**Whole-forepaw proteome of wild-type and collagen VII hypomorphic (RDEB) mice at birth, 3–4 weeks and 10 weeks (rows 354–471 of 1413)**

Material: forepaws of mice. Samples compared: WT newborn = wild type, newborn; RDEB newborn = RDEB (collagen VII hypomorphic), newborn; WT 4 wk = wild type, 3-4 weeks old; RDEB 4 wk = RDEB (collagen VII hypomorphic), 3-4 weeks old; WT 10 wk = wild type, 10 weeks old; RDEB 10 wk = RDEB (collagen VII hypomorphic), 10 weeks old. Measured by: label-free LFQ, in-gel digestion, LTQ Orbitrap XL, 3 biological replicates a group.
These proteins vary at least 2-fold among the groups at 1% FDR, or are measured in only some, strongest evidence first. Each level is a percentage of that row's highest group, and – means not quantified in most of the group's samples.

| gene name | WT newborn | RDEB newborn | WT 4 wk | RDEB 4 wk | WT 10 wk | RDEB 10 wk |
| --- | --- | --- | --- | --- | --- | --- |
| Krt31 | 7 | 6 | 42 | 100 | 39 | 12 |
| Unc45b | 43 | 100 | 15 | 10 | 14 | 8 |
| Nup85 | 7 | 22 | – | 20 | 100 | 79 |
| Col3a1 | 68 | 53 | 100 | 76 | 16 | 18 |
| Tf | 99 | 100 | 62 | 74 | 14 | 6 |
| Casp3 | 100 | 79 | 21 | 92 | 24 | 26 |
| Mcm5 | 85 | 100 | 48 | 46 | 28 | 22 |
| Mcm7 | 97 | 100 | 39 | 47 | 23 | 21 |
| Asph | 77 | 100 | 77 | 63 | 24 | 29 |
| Psmb10 | 22 | 10 | 12 | 32 | 14 | 100 |
| Gstk1 | 22 | 23 | 49 | 38 | 100 | 66 |
| Igkv5-39 | 10 | 10 | 31 | 26 | 17 | 100 |
| Cisd1 | 21 | 13 | 25 | 56 | 100 | 48 |
| Krtap7-1 | 58 | 9 | 61 | 100 | 18 | 5 |
| Krt71 | 14 | 11 | 4 | 100 | 85 | 28 |
| Fabp4 | 14 | 14 | 32 | 34 | 62 | 100 |
| Serpinb9 | – | – | 6 | – | 100 | 6 |
| Fah | 13 | 18 | 100 | 83 | 42 | 82 |
| Tex10 | 100 | 61 | 24 | 22 | 25 | 18 |
| Dbi | 13 | 36 | 43 | 44 | 100 | 74 |
| Crabp2 | 29 | 13 | 85 | 100 | 74 | 93 |
| Cpa3 | 32 | 46 | 27 | 19 | 40 | 100 |
| Rpl26 | 23 | 29 | 42 | 75 | 80 | 100 |
| Hspa4l | 15 | 25 | 67 | 68 | 100 | 71 |
| C3 | 11 | 12 | 45 | 43 | 50 | 100 |
| Ddt | 30 | 21 | 33 | 29 | 100 | 87 |
| Ndufa9 | 23 | 35 | 82 | 49 | 100 | 76 |
| Krt5 | 27 | 36 | 38 | 59 | 90 | 100 |
| Copg1 | 100 | 99 | 92 | 85 | 28 | 40 |
| Atp1a1 | 22 | 23 | 48 | 43 | 100 | 88 |
| Rbm8a | 76 | 96 | 100 | 87 | 21 | 56 |
| Sec31a | 83 | 81 | 100 | 83 | 31 | 31 |
| Kprp | 100 | 46 | 5 | 8 | 9 | 10 |
| Il36a | – | – | – | – | 8 | 100 |
| Ctbp1 | 100 | 85 | 87 | 73 | 30 | 20 |
| Lrrc15 | 15 | 15 | 54 | 49 | 100 | 46 |
| Krtap13 | 100 | 45 | 33 | 29 | 16 | 7 |
| Nampt | 20 | 20 | 27 | 32 | 100 | 87 |
| Fcer1g | 11 | 16 | 14 | 20 | 19 | 100 |
| Marcks | 45 | 68 | 20 | 100 | 25 | 45 |
| Plbd1 | 21 | 23 | 75 | 77 | 72 | 100 |
| Ndufa3 | 22 | – | 21 | 9 | 100 | 40 |
| Pgam2 | 15 | 32 | 31 | 31 | 100 | 41 |
| Apoa1 | 23 | 25 | 56 | 67 | 83 | 100 |
| Lhpp | – | – | 21 | 19 | 100 | 20 |
| Lcp1 | 21 | 27 | 34 | 65 | 37 | 100 |
| Prdx2 | 60 | 100 | 23 | 25 | 36 | 42 |
| Tnnt1 | 42 | 53 | 100 | 20 | 95 | 26 |
| Pgp | 24 | 19 | 39 | 24 | 100 | 69 |
| Flg2 | 52 | 100 | 33 | 63 | 30 | 15 |
| Cstdc6 | – | 64 | 20 | 71 | 5 | 100 |
| Cnbp | 100 | 56 | 10 | 10 | 10 | – |
| P04945 | 8 | 12 | 13 | 33 | 10 | 100 |
| Hhatl | 13 | 21 | 17 | 15 | 100 | 58 |
| Myef2 | 67 | 100 | 38 | 26 | 18 | 17 |
| Hnrnpk | 100 | 85 | 46 | 48 | 39 | 30 |
| Rnase2b | – | – | 32 | 16 | 61 | 100 |
| Plcg2 | 16 | 25 | 26 | 100 | – | 54 |
| Cfd | 17 | 15 | 20 | 46 | 100 | 67 |
| Acp5 | 30 | 36 | 100 | 89 | 17 | 28 |
| Tcof1 | 100 | 50 | 33 | 21 | 16 | 21 |
| Tra2b | 100 | 89 | 14 | 36 | 15 | 19 |
| Mpo | 9 | 15 | 6 | 42 | 28 | 100 |
| Eif3g | 100 | 72 | 50 | 61 | 25 | 44 |
| Phlda3 | – | – | 12 | 15 | 100 | 60 |
| Ly6c1 | 13 | 17 | 37 | 22 | 100 | 39 |
| Gpt | 37 | 35 | 57 | 27 | 100 | 18 |
| Ybx1 | 34 | 48 | 52 | 100 | 9 | 21 |
| Hspa1a/Hspa1b | 27 | 31 | 40 | 34 | 100 | 57 |
| Hmox1 | 97 | 100 | 28 | 38 | 13 | 21 |
| Sult1a1 | 16 | – | 17 | 14 | 20 | 100 |
| Fbp1 | 14 | 14 | 9 | 18 | 100 | 66 |
| Krt76 | 30 | 60 | 10 | – | 44 | 100 |
| Col17a1 | 20 | 13 | 58 | 59 | 100 | 56 |
| Itih5 | 33 | 48 | 80 | 100 | 24 | 16 |
| Ckap4 | 89 | 100 | 97 | 80 | 26 | 46 |
| Csrp3 | 27 | 56 | 18 | 11 | 100 | 27 |
| Cbr3 | 27 | 27 | 49 | 59 | 93 | 100 |
| Sbsn | 25 | 22 | 43 | 64 | 100 | 43 |
| Col1a1 | 23 | 26 | 51 | 59 | 85 | 100 |
| Lman1 | 100 | 85 | 45 | 57 | 14 | 17 |
| Ldb3 | 17 | 38 | 29 | 11 | 100 | 54 |
| Casp14 | 100 | 89 | 33 | 39 | 21 | 41 |
| Atp5if1 | 17 | 16 | 59 | 52 | 100 | 46 |
| Pdcd11 | 32 | 21 | – | 10 | 100 | – |
| Eif4a2 | 93 | 100 | 87 | 27 | 24 | 17 |
| Srsf9 | 100 | 55 | 25 | 31 | 18 | 25 |
| U2af2 | 100 | 94 | 71 | 69 | 24 | 27 |
| Farp1 | 100 | 80 | 63 | 36 | 19 | 18 |
| Clec3b | 49 | 48 | 100 | 65 | 56 | 19 |
| Pygm | 11 | 27 | 19 | 13 | 100 | 37 |
| Cox7a2 | 35 | – | 40 | 12 | 100 | 47 |
| Crip1 | 13 | 18 | 83 | 52 | 100 | 56 |
| Psip1 | 94 | 100 | 59 | 31 | 23 | 28 |
| Eef1a2 | 10 | 17 | 38 | 21 | 100 | 60 |
| Pfkp | 34 | 29 | 73 | 73 | 100 | 99 |
| Awat1 | – | – | 15 | 16 | 100 | 59 |
| Vamp8 | 23 | 21 | 40 | 56 | 100 | 87 |
| S100a10 | 14 | 30 | 49 | 52 | 100 | 59 |
| Mcm4 | 91 | 100 | 52 | 58 | 31 | 27 |
| Krt15 | 54 | 52 | 94 | 34 | 100 | 22 |
| Tuba1c | 83 | 100 | 56 | 17 | 35 | 56 |
| Pcna | 100 | 77 | 35 | 46 | 27 | 29 |
| Rpn2 | 78 | 100 | 86 | 76 | 26 | 44 |
| Serpinb3a | 37 | 39 | 19 | 43 | 24 | 100 |
| Col6a6 | 89 | 99 | 89 | 100 | 24 | 61 |
| Tnni2 | 10 | 31 | 18 | 17 | 100 | 55 |
| Snrpa1 | 100 | 96 | 46 | 61 | 28 | 41 |
| Gpx8 | 75 | 58 | 100 | 82 | 25 | 24 |
| Akr1b10 | 18 | 24 | 44 | 29 | 100 | 69 |
| Adh1 | 89 | 62 | 29 | 22 | 100 | 81 |
| Eps8l1 | 26 | 27 | 55 | 43 | 100 | 49 |
| Pcca | 13 | 20 | 19 | 16 | 100 | 23 |
| Hk2 | 38 | 49 | 24 | 45 | 100 | 71 |
| Ivl | 56 | 100 | 25 | 35 | 15 | 14 |
| Pdia6 | 85 | 100 | 49 | 47 | 29 | 30 |
| H1-0 | 29 | 48 | 22 | 68 | 55 | 100 |
| Yars1 | 100 | 81 | 82 | 63 | 28 | 34 |